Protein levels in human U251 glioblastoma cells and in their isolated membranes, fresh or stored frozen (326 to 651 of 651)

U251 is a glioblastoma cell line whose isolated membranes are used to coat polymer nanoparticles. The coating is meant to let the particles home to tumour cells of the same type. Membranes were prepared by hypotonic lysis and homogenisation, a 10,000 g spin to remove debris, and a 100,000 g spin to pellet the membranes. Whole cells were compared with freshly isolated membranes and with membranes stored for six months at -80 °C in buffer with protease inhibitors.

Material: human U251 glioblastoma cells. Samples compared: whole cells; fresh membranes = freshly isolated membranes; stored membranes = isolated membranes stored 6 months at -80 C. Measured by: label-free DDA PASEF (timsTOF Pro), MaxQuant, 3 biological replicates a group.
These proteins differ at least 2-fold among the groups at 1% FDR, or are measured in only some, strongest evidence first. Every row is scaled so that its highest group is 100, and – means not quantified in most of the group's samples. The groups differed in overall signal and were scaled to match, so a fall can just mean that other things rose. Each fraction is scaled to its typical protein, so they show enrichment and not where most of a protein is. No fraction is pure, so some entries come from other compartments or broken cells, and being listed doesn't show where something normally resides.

gene_name	description	whole cells	fresh membranes	stored membranes
CRYZ	Quinone oxidoreductase	100	15	–
STXBP3	Syntaxin-binding protein 3	14	100	82
GNG2	Guanine nucleotide-binding protein G(I)/G(S)/G(O) subunit gamma-2	12	100	30
TOP1	DNA topoisomerase 1	19	100	76
BLVRA	Biliverdin reductase A	100	51	11
CLIP1	CAP-Gly domain-containing linker protein 1	100	15	–
SEMA3C	Semaphorin-3C	13	92	100
STAT3	Signal transducer and activator of transcription 3	100	65	17
HSPA9	Stress-70 protein, mitochondrial	100	19	26
AKAP9	A-kinase anchor protein 9	12	30	100
NCLN	BOS complex subunit NCLN	100	42	13
EIF4B	Eukaryotic translation initiation factor 4B	100	15	26
IDH3B	Isocitrate dehydrogenase [NAD] subunit beta, mitochondrial	100	26	18
ETHE1	Persulfide dioxygenase ETHE1, mitochondrial	100	15	–
NIPSNAP3A	Protein NipSnap homolog 3A	100	13	25
TUBGCP2	Gamma-tubulin complex component 2	11	29	100
MRTO4	mRNA turnover protein 4 homolog	13	100	18
HK1	Hexokinase-1	100	29	16
TBL2	Transducin beta-like protein 2	65	100	11
MMP14	Matrix metalloproteinase-14	21	55	100
IDH3A	Isocitrate dehydrogenase [NAD] subunit alpha, mitochondrial	100	20	41
YTHDC2	3'-5' RNA helicase YTHDC2	11	42	100
BSG	Basigin	22	82	100
GNAS	Guanine nucleotide-binding protein G(s) subunit alpha isoforms XLas	13	54	100
GSR	Glutathione reductase, mitochondrial	100	20	15
NEDD1	Protein NEDD1	14	50	100
CCT8	T-complex protein 1 subunit theta	21	56	100
CAST	Calpastatin	100	14	14
MDH1	Malate dehydrogenase, cytoplasmic	100	40	18
QARS1	Glutamine--tRNA ligase	19	46	100
EIF3E	Eukaryotic translation initiation factor 3 subunit E	20	46	100
STX12	Syntaxin-12	16	58	100
SFXN3	Sideroflexin-3	100	37	14
EIF3B	Eukaryotic translation initiation factor 3 subunit B	22	53	100
TARDBP	TAR DNA-binding protein 43	100	40	12
SLC16A1	Monocarboxylate transporter 1	20	58	100
ACADSB	Short/branched chain specific acyl-CoA dehydrogenase, mitochondrial	100	13	14
EIF3M	Eukaryotic translation initiation factor 3 subunit M	14	13	100
EIF3K	Eukaryotic translation initiation factor 3 subunit K	13	24	100
ST13/ST13P4/ST13P5	Hsc70-interacting protein	100	39	21
EIF3H	Eukaryotic translation initiation factor 3 subunit H	17	37	100
ITGA3	Integrin alpha-3	22	76	100
MYG1	MYG1 exonuclease	100	13	–
SUMO2	Small ubiquitin-related modifier 2	100	20	18
LIG3	DNA ligase 3	18	100	97
MYLK	Myosin light chain kinase, smooth muscle	100	56	15
CCT6A	T-complex protein 1 subunit zeta	20	43	100
BCCIP	BRCA2 and CDKN1A-interacting protein	100	17	–
TBCB	Tubulin-folding cofactor B	100	68	16
ITPRID2	Protein ITPRID2	100	14	–
RPLP2	Large ribosomal subunit protein P2	17	48	100
GTPBP4	GTP-binding protein 4	15	100	66
SFXN1	Sideroflexin-1	100	38	15
PPIG	Peptidyl-prolyl cis-trans isomerase G	13	100	–
H1-3	Histone H1.3	16	95	100
ANXA5	Annexin A5	24	100	88
SUGT1	Protein SGT1 homolog	100	47	16
TBL1XR1	F-box-like/WD repeat-containing protein TBL1XR1	100	–	17
HTATSF1	17S U2 SnRNP complex component HTATSF1	100	17	62
RRAS	Ras-related protein R-Ras	16	100	78
TMED1	Transmembrane emp24 domain-containing protein 1	16	100	36
PSMD8	26S proteasome non-ATPase regulatory subunit 8	20	39	100
CZIB	CXXC motif containing zinc binding protein	100	15	–
S100A11	Protein S100-A11	17	100	90
PLOD2	Procollagen-lysine,2-oxoglutarate 5-dioxygenase 2	100	18	49
EIF3J	Eukaryotic translation initiation factor 3 subunit J	100	21	98
EIF3C/EIF3CL	Eukaryotic translation initiation factor 3 subunit C	25	63	100
EIF2B4	Translation initiation factor eIF2B subunit delta	21	79	100
TMSB10	Thymosin beta-10	100	29	15
PPP5C	Serine/threonine-protein phosphatase 5	100	16	20
CARM1	Histone-arginine methyltransferase CARM1	100	64	20
ECHDC1	Ethylmalonyl-CoA decarboxylase	100	72	15
HSPH1	Heat shock protein 105 kDa	100	27	24
MRC2	C-type mannose receptor 2	39	100	16
M6PR	Cation-dependent mannose-6-phosphate receptor	24	98	100
EDC4	Enhancer of mRNA-decapping protein 4	18	48	100
SUMF2	Inactive C-alpha-formylglycine-generating enzyme 2	100	21	18
HLA-C	HLA class I histocompatibility antigen, C alpha chain	23	86	100
RBBP7	Histone-binding protein RBBP7	100	23	17
LAMP1	Lysosome-associated membrane glycoprotein 1	21	77	100
NOP2	28S rRNA (cytosine(4447)-C(5))-methyltransferase	14	100	19
KARS1	Lysine--tRNA ligase	18	63	100
PDXDC1	Pyridoxal-dependent decarboxylase domain-containing protein 1	100	18	17
GEMIN5	Gem-associated protein 5	15	100	70
STT3A	Dolichyl-diphosphooligosaccharide--protein glycosyltransferase subunit STT3A	100	60	19
LYAR	Cell growth-regulating nucleolar protein	–	100	21
CD9	CD9 antigen	16	100	78
RPS28	Small ribosomal subunit protein eS28	20	100	81
EPHA3	Ephrin type-A receptor 3	19	54	100
UBR4	E3 ubiquitin-protein ligase UBR4	17	51	100
DNPEP	Aspartyl aminopeptidase	21	100	99
FKBP4	Peptidyl-prolyl cis-trans isomerase FKBP4	100	24	16
PTGES3	Prostaglandin E synthase 3	100	55	17
DYNC1I2	Cytoplasmic dynein 1 intermediate chain 2	23	38	100
CBR1	Carbonyl reductase [NADPH] 1	100	42	16
S100A16	Protein S100-A16	20	82	100
MSI2	RNA-binding protein Musashi homolog 2	22	100	83
SYNCRIP	Heterogeneous nuclear ribonucleoprotein Q	25	97	100
FTL	Ferritin light chain	66	17	100
ATP6V0D1	V-type proton ATPase subunit d 1	18	47	100
TPM4	Tropomyosin alpha-4 chain	100	33	24
STIP1	Stress-induced-phosphoprotein 1	100	33	24
GNAI2	Guanine nucleotide-binding protein G(i) subunit alpha-2	24	75	100
ALDH9A1	4-trimethylaminobutyraldehyde dehydrogenase	100	16	21
TARS3	Threonine--tRNA ligase 2, cytoplasmic	–	16	100
COTL1	Coactosin-like protein	100	40	21
IDE	Insulin-degrading enzyme	100	17	–
ANP32B	Acidic leucine-rich nuclear phosphoprotein 32 family member B	100	16	–
NPEPPS	Puromycin-sensitive aminopeptidase	100	46	17
UROD	Uroporphyrinogen decarboxylase	100	17	–
C1QBP	Complement component 1 Q subcomponent-binding protein, mitochondrial	100	17	25
KPNA4	Importin subunit alpha-3	100	31	18
ZC3HAV1	Zinc finger CCCH-type antiviral protein 1	19	55	100
TIMM50	Mitochondrial import inner membrane translocase subunit TIM50	100	22	–
UGDH	UDP-glucose 6-dehydrogenase	100	52	19
LAMTOR1	Ragulator complex protein LAMTOR1	20	39	100
ANXA7	Annexin A7	21	94	100
SYNGR2	Synaptogyrin-2	21	100	87
NAA10	N-alpha-acetyltransferase 10	100	17	–
EXOSC3	Exosome complex component RRP40	18	45	100
TRIP6	Thyroid receptor-interacting protein 6	100	28	19
NUDC	Nuclear migration protein nudC	100	48	20
PRDX5	Peroxiredoxin-5, mitochondrial	100	23	24
TNS3	Tensin-3	100	78	19
PRKCA	Protein kinase C alpha type	24	100	87
PDCD5	Programmed cell death protein 5	100	22	–
PAK2	Serine/threonine-protein kinase PAK 2	100	62	17
CCT5	T-complex protein 1 subunit epsilon	23	63	100
CLPP	ATP-dependent Clp protease proteolytic subunit, mitochondrial	100	17	–
COL12A1	Collagen alpha-1(XII) chain	100	20	24
PGD	6-phosphogluconate dehydrogenase, decarboxylating	100	35	18
CNPY2	Protein canopy homolog 2	100	25	18
DNAJC5	DnaJ homolog subfamily C member 5	20	60	100
GLOD4	Glyoxalase domain-containing protein 4	100	50	18
MTPN	Myotrophin	100	39	22
CPT1A	Carnitine O-palmitoyltransferase 1, liver isoform	72	100	18
GSPT1/GSPT2	Eukaryotic peptide chain release factor GTP-binding subunit ERF3A	100	26	19
SUCLG1	Succinate--CoA ligase [ADP/GDP-forming] subunit alpha, mitochondrial	100	20	–
MAT2B	Methionine adenosyltransferase 2 subunit beta	100	18	–
DBNL	Drebrin-like protein	100	61	23
CCT3	T-complex protein 1 subunit gamma	25	55	100
RPSA	Small ribosomal subunit protein uS2	26	100	100
RPLP1	Large ribosomal subunit protein P1	25	23	100
EIF3L	Eukaryotic translation initiation factor 3 subunit L	24	52	100
MAPRE1	Microtubule-associated protein RP/EB family member 1	100	36	24
USP48	Ubiquitin carboxyl-terminal hydrolase 48	13	–	100
CLINT1	Clathrin interactor 1	25	99	100
DYNC1LI1	Cytoplasmic dynein 1 light intermediate chain 1	24	53	100
LAMP2	Lysosome-associated membrane glycoprotein 2	29	65	100
KHDRBS1	KH domain-containing, RNA-binding, signal transduction-associated protein 1	100	21	19
PNPO	Pyridoxine-5'-phosphate oxidase	100	18	–
PLP2	Proteolipid protein 2	26	100	78
PREP	Prolyl endopeptidase	100	50	21
SAFB	Scaffold attachment factor B1	100	21	24
MYOF	Myoferlin	31	100	100
NRDC	Nardilysin	100	19	46
STX3	Syntaxin-3	21	87	100
PGAM1	Phosphoglycerate mutase 1	100	28	23
NIT2	Omega-amidase NIT2	100	23	–
EMD	Emerin	100	43	23
DCTN1	Dynactin subunit 1	24	37	100
PARK7	Parkinson disease protein 7	100	42	21
DCPS	m7GpppX diphosphatase	100	16	–
PML	Protein PML	100	19	–
NUP43	Nucleoporin Nup43	100	22	–
SEC23IP	SEC23-interacting protein	25	100	92
SMC3	Structural maintenance of chromosomes protein 3	100	26	19
HACD3	Very-long-chain (3R)-3-hydroxyacyl-CoA dehydratase 3	93	100	22
GNB2	Guanine nucleotide-binding protein G(I)/G(S)/G(T) subunit beta-2	28	72	100
CCT7	T-complex protein 1 subunit eta	25	43	100
CDK1	Cyclin-dependent kinase 1	100	25	26
GNA13	Guanine nucleotide-binding protein subunit alpha-13	20	98	100
MRPL13	Large ribosomal subunit protein uL13m	24	88	100
MARCKSL1	MARCKS-related protein	21	89	100
XRCC6	X-ray repair cross-complementing protein 6	21	100	84
ILF3	Interleukin enhancer-binding factor 3	24	90	100
ESD	S-formylglutathione hydrolase	100	19	–
NUP88	Nuclear pore complex protein Nup88	100	18	–
GNAQ	Guanine nucleotide-binding protein G(q) subunit alpha	26	92	100
GNA11	Guanine nucleotide-binding protein subunit alpha-11	25	58	100
HNRNPUL1	Heterogeneous nuclear ribonucleoprotein U-like protein 1	28	86	100
MCM2	DNA replication licensing factor MCM2	100	25	23
TXNRD1	Thioredoxin reductase 1, cytoplasmic	100	27	34
TMEM179B	Transmembrane protein 179B	23	97	100
FTO	Alpha-ketoglutarate-dependent dioxygenase FTO	100	17	–
EIF3I	Eukaryotic translation initiation factor 3 subunit I	25	44	100
NUDT21	Cleavage and polyadenylation specificity factor subunit 5	100	23	59
SPECC1	Cytospin-B	100	23	–
TOR1AIP1	Torsin-1A-interacting protein 1	100	20	–
TALDO1	Transaldolase	100	26	24
CCT4	T-complex protein 1 subunit delta	24	42	100
TIMM8A	Mitochondrial import inner membrane translocase subunit Tim8 A	100	22	–
PPP1R12A	Protein phosphatase 1 regulatory subunit 12A	100	49	22
SLC35F6	Solute carrier family 35 member F6	22	73	100
PSMD3	26S proteasome non-ATPase regulatory subunit 3	22	35	100
FLOT1	Flotillin-1	26	52	100
TM9SF4	Transmembrane 9 superfamily member 4	24	100	87
RBM28	RNA-binding protein 28	–	100	23
PXN	Paxillin	100	25	–
PSMC3	26S proteasome regulatory subunit 6A	23	33	100
OGA	Protein O-GlcNAcase	100	22	–
TXNDC5	Thioredoxin domain-containing protein 5	100	43	28
PRKCSH	Glucosidase 2 subunit beta	100	39	24
FN3KRP	Ketosamine-3-kinase	100	22	–
EXOSC9	Exosome complex component RRP45	26	75	100
GNB4	Guanine nucleotide-binding protein subunit beta-4	24	92	100
LMBRD1	Lysosomal cobalamin transport escort protein LMBD1	22	63	100
UBA1	Ubiquitin-like modifier-activating enzyme 1	100	42	29
CDC5L	Cell division cycle 5-like protein	26	100	88
TCP1	T-complex protein 1 subunit alpha	25	62	100
SPNS1	Protein spinster homolog 1	23	100	97
FAM3C	Protein FAM3C	23	62	100
ADAM10	Disintegrin and metalloproteinase domain-containing protein 10	24	78	100
LETM1	Mitochondrial proton/calcium exchanger protein	100	86	23
PALLD	Palladin	100	29	–
LASP1	LIM and SH3 domain protein 1	100	24	24
RBM12	RNA-binding protein 12	100	19	–
ETF1	Eukaryotic peptide chain release factor subunit 1	100	78	27
ABCE1	ATP-binding cassette sub-family E member 1	100	86	24
RBM4	RNA-binding protein 4	100	35	26
RAN	GTP-binding nuclear protein Ran	100	40	27
RANBP1	Ran-specific GTPase-activating protein	100	30	29
LMAN2	Vesicular integral-membrane protein VIP36	29	100	64
PSMC2	26S proteasome regulatory subunit 7	26	41	100
PI4K2A	Phosphatidylinositol 4-kinase type 2-alpha	28	100	91
SERINC1	Serine incorporator 1	28	69	100
DYNLT3	Dynein light chain Tctex-type 3	26	62	100
PSMD12	26S proteasome non-ATPase regulatory subunit 12	26	40	100
GLIPR2	Golgi-associated plant pathogenesis-related protein 1	30	100	89
RBM25	RNA-binding protein 25	100	26	–
PSMD1	26S proteasome non-ATPase regulatory subunit 1	27	41	100
CLTB	Clathrin light chain B	32	100	81
PLXNB2	Plexin-B2	27	97	100
CSTB	Cystatin-B	100	46	27
HSPD1	60 kDa heat shock protein, mitochondrial	100	32	42
PSMC4	26S proteasome regulatory subunit 6B	27	39	100
PSMD6	26S proteasome non-ATPase regulatory subunit 6	26	49	100
UBA2	SUMO-activating enzyme subunit 2	100	24	–
PSMC5	26S proteasome regulatory subunit 8	29	44	100
TPI1	Triosephosphate isomerase	100	56	30
VAMP3	Vesicle-associated membrane protein 3	33	84	100
DDX39B	Spliceosome RNA helicase DDX39B	100	43	30
SKIC8	Superkiller complex protein 8	44	29	100
ATP11C	Phospholipid-transporting ATPase IG	34	100	98
PRDX6	Peroxiredoxin-6	100	31	32
GNB1	Guanine nucleotide-binding protein G(I)/G(S)/G(T) subunit beta-1	31	67	100
G6PD	Glucose-6-phosphate 1-dehydrogenase	100	45	29
ABCC1	Multidrug resistance-associated protein 1	31	86	100
CBR3	Carbonyl reductase [NADPH] 3	100	15	–
CTTN	Src substrate cortactin	100	80	29
SCAMP3	Secretory carrier-associated membrane protein 3	33	83	100
GSTP1	Glutathione S-transferase P	100	39	33
DDX19A/DDX19B	ATP-dependent RNA helicase DDX19A	100	63	30
FLNB	Filamin-B	100	50	35
RNPEP	Aminopeptidase B	100	34	–
COX5A	Cytochrome c oxidase subunit 5A, mitochondrial	100	36	33
EIF4H	Eukaryotic translation initiation factor 4H	100	33	34
RPL38	Large ribosomal subunit protein eL38	35	99	100
RBBP4	Histone-binding protein RBBP4	100	36	33
LGALS7	Galectin-7	–	100	34
CAMK2D	Calcium/calmodulin-dependent protein kinase type II subunit delta	33	68	100
ILF2	Interleukin enhancer-binding factor 2	35	100	81
PSMD11	26S proteasome non-ATPase regulatory subunit 11	32	46	100
TMED7	Transmembrane emp24 domain-containing protein 7	35	100	90
OGFR	Opioid growth factor receptor	100	35	–
TKT	Transketolase	100	37	37
UBE2K	Ubiquitin-conjugating enzyme E2 K	100	40	–
AKR1B10	Aldo-keto reductase family 1 member B10	100	29	–
SAFB2	Scaffold attachment factor B2	100	–	43
RAB35	Ras-related protein Rab-35	36	94	100
HSPA1B/HSPA1A	Heat shock 70 kDa protein 1B	100	39	52
MRPL19	Large ribosomal subunit protein bL19m	37	100	98
CLTA	Clathrin light chain A	39	100	100
ALDOC	Fructose-bisphosphate aldolase C	100	47	38
ACTN1	Alpha-actinin-1	100	48	39
CASC3	Protein CASC3	–	100	21
RRP12	RRP12-like protein	–	100	39
ENO1	Alpha-enolase	100	39	48
ATP1B3	Sodium/potassium-transporting ATPase subunit beta-3	40	100	98
CTNNA1	Catenin alpha-1	41	100	83
CNDP2	Cytosolic non-specific dipeptidase	100	28	–
PPIA	Peptidyl-prolyl cis-trans isomerase A	100	42	45
ACP1	Low molecular weight phosphotyrosine protein phosphatase	100	36	–
GPI	Glucose-6-phosphate isomerase	100	41	49
DNAJC7	DnaJ homolog subfamily C member 7	100	50	–
CBFB	Core-binding factor subunit beta	100	32	–
CHORDC1	Cysteine and histidine-rich domain-containing protein 1	100	38	–
AIP	AH receptor-interacting protein	100	36	–
FDPS	Farnesyl pyrophosphate synthase	100	37	–
PTGR1	Prostaglandin reductase 1	100	44	–
TTC1	Tetratricopeptide repeat protein 1	100	42	–
METAP2	Methionine aminopeptidase 2	100	45	–
PGM2	Phosphopentomutase	100	45	–
RTN1	Reticulon-1	46	–	100
FAM120C	Constitutive coactivator of PPAR-gamma-like protein 2	–	100	42
APPL1	DCC-interacting protein 13-alpha	100	67	–
SEC63	Translocation protein SEC63 homolog	60	100	–
ABCD3	ATP-binding cassette sub-family D member 3	100	58	–
GDF15	Growth/differentiation factor 15	–	100	81
RPS4Y1	Small ribosomal subunit protein eS4, Y isoform 1	–	100	94
SRSF2	Serine/arginine-rich splicing factor 2	99	100	–
RPL37	Large ribosomal subunit protein eL37	–	100	–
MTHFD1L	Monofunctional C1-tetrahydrofolate synthase, mitochondrial	100	–	–
SUPT6H	Transcription elongation factor SPT6	100	–	–
ACAA2	3-ketoacyl-CoA thiolase, mitochondrial	100	–	–
CSTF1	Cleavage stimulation factor subunit 1	100	–	–
POLDIP2	Polymerase delta-interacting protein 2	100	–	–
NUP133	Nuclear pore complex protein Nup133	100	–	–
SUPT5H	Transcription elongation factor SPT5	100	–	–
GOLGA4	Golgin subfamily A member 4	100	–	–
RTF1	RNA polymerase-associated protein RTF1 homolog	100	–	–
NUTF2	Nuclear transport factor 2	100	–	–
CPOX	Oxygen-dependent coproporphyrinogen-III oxidase, mitochondrial	100	–	–
GRPEL1	GrpE protein homolog 1, mitochondrial	100	–	–
PMPCB	Mitochondrial-processing peptidase subunit beta	100	–	–
UBE2I	SUMO-conjugating enzyme UBC9	100	–	–
SUCLA2	Succinate--CoA ligase [ADP-forming] subunit beta, mitochondrial	100	–	–
RANBP3	Ran-binding protein 3	100	–	–
DDX39A	ATP-dependent RNA helicase DDX39A	100	–	–
SUCLG2	Succinate--CoA ligase [GDP-forming] subunit beta, mitochondrial	100	–	–
NUP155	Nuclear pore complex protein Nup155	100	–	–
PITRM1	Presequence protease, mitochondrial	100	–	–
TACO1	Translational activator of cytochrome c oxidase 1	100	–	–
CBX1	Chromobox protein homolog 1	100	–	–
GFM1	Elongation factor G, mitochondrial	100	–	–
RRM2	Ribonucleoside-diphosphate reductase subunit M2	100	–	–